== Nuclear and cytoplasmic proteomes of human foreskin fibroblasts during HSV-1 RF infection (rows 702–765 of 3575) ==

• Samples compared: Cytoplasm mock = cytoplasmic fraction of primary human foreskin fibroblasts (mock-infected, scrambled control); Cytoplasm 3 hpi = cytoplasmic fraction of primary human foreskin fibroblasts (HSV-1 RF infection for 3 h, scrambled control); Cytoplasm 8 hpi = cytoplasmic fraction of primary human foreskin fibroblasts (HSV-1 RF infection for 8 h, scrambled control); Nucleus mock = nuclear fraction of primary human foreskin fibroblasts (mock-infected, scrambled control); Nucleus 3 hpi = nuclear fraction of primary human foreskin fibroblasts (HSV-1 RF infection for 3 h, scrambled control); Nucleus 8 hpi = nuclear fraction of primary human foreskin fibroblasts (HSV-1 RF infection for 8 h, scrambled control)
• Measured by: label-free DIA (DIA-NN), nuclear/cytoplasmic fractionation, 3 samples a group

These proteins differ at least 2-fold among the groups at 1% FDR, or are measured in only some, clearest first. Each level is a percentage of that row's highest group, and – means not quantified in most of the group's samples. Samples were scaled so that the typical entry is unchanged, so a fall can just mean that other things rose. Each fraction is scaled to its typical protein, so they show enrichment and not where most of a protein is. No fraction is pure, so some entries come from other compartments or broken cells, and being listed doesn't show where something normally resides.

gene	protein_name	Cytoplasm mock	Cytoplasm 3 hpi	Cytoplasm 8 hpi	Nucleus mock	Nucleus 3 hpi	Nucleus 8 hpi
SNRPB2	U2 small nuclear ribonucleoprotein B''	4	13	11	91	100	46
CSRP1	Cysteine and glycine-rich protein 1	86	100	87	12	13	14
PPIB	Peptidyl-prolyl cis-trans isomerase B	97	95	100	14	13	20
ARPC1B	Actin-related protein 2/3 complex subunit 1B	13	10	10	52	81	100
MCM2	DNA replication licensing factor MCM2	14	15	19	78	83	100
ETFA	Electron transfer flavoprotein subunit alpha, mitochondrial	96	97	100	10	10	9
GNL2	Nucleolar GTP-binding protein 2	14	9	11	100	96	60
KIAA2013	Uncharacterized protein KIAA2013	9	10	12	100	97	92
TUBB	Tubulin beta chain	91	86	100	8	15	16
GCN1	Stalled ribosome sensor GCN1	96	91	100	9	15	17
SLFN5	Schlafen family member 5	27	17	21	12	100	97
RSL1D1	Ribosomal L1 domain-containing protein 1	1	2	2	92	100	89
ESD	S-formylglutathione hydrolase	100	96	98	7	9	11
IPO7	Importin-7	99	96	100	13	15	18
EIF5	Eukaryotic translation initiation factor 5	96	100	93	14	10	13
AKAP8	A-kinase anchor protein 8	8	16	22	100	98	71
ATP6V1B2	V-type proton ATPase subunit B, brain isoform	15	16	17	73	75	100
PPP1R7	Protein phosphatase 1 regulatory subunit 7	93	100	92	10	14	29
OAT	Ornithine aminotransferase, mitochondrial	100	99	90	9	7	9
BROX	BRO1 domain-containing protein BROX	93	95	100	13	10	15
ACAA1	3-ketoacyl-CoA thiolase, peroxisomal	97	94	100	12	8	22
HPDL	4-hydroxyphenylpyruvate dioxygenase-like protein	5	6	–	77	100	57
HSP90AB1	Heat shock protein HSP 90-beta	100	86	94	13	18	24
TBCB	Tubulin-folding cofactor B	100	96	89	6	–	11
PAICS	Bifunctional phosphoribosylaminoimidazole carboxylase/phosphoribosylaminoimidazole succinocarboxamide synthetase	98	100	99	10	10	11
AK2	Adenylate kinase 2, mitochondrial	97	95	100	9	–	12
NUP42	Nucleoporin NUP42	5	–	–	83	86	100
AP2A1	AP-2 complex subunit alpha-1	17	16	17	72	74	100
GSTM2	Glutathione S-transferase Mu 2	91	99	100	7	4	8
TMEM237	Transmembrane protein 237	6	3	–	76	77	100
DHX15	ATP-dependent RNA helicase DHX15	17	18	21	83	100	74
DTNA	Dystrobrevin alpha	10	13	13	93	100	95
ANXA2P2/ANXA2	Putative annexin A2-like protein	100	83	96	13	16	26
POLR2E	DNA-directed RNA polymerases I, II, and III subunit RPABC1	14	14	14	94	100	94
JUNB	Transcription factor JunB	33	64	100	12	31	58
SLC35B2	Adenosine 3'-phospho 5'-phosphosulfate transporter 1	13	15	16	100	90	98
TMEM43	Transmembrane protein 43	15	16	18	100	80	74
INTS10	Integrator complex subunit 10	–	–	7	92	100	52
CDYL	Chromodomain Y-like protein	–	–	7	100	95	42
INTS1	Integrator complex subunit 1	12	–	8	94	100	56
DHRS7	Dehydrogenase/reductase SDR family member 7	93	94	100	10	–	–
COPB1	Coatomer subunit beta	98	97	100	13	12	14
MAP4	Microtubule-associated protein 4	86	100	73	11	9	19
TRIM28	Transcription intermediary factor 1-beta	17	19	22	91	100	39
EFR3A	Protein EFR3 homolog A	4	4	8	95	100	100
POLR3D	DNA-directed RNA polymerase III subunit RPC4	8	7	9	73	100	41
CSTB	Cystatin-B	100	88	94	12	10	11
GJA1	Gap junction alpha-1 protein	9	11	8	92	100	87
NOP9	Nucleolar protein 9	16	14	17	100	99	85
DHX8	ATP-dependent RNA helicase DHX8	9	10	16	100	96	41
INTS14	Integrator complex subunit 14	8	9	14	99	100	51
MYH11	Myosin-11	13	6	15	86	100	73
ARPC3	Actin-related protein 2/3 complex subunit 3	18	13	14	50	80	100
PDXK	Pyridoxal kinase	100	85	100	13	8	17
GRHPR	Glyoxylate reductase/hydroxypyruvate reductase	97	100	95	6	–	10
RO60	RNA-binding protein RO60	100	90	98	11	7	8
DPP3	Dipeptidyl peptidase 3	96	89	100	–	18	9
MYLK	Myosin light chain kinase, smooth muscle	17	18	19	93	100	80
SDAD1	Protein SDA1 homolog	11	11	12	100	77	50
TOMM22	Mitochondrial import receptor subunit TOM22 homolog	10	13	12	70	66	100
TM9SF1	Transmembrane 9 superfamily member 1	15	17	20	100	87	99
NOL9	Polynucleotide 5'-hydroxyl-kinase NOL9	–	–	7	86	100	78
LAMP2	Lysosome-associated membrane glycoprotein 2	72	100	91	9	6	7
SAMHD1	Deoxynucleoside triphosphate triphosphohydrolase SAMHD1	95	100	100	–	–	10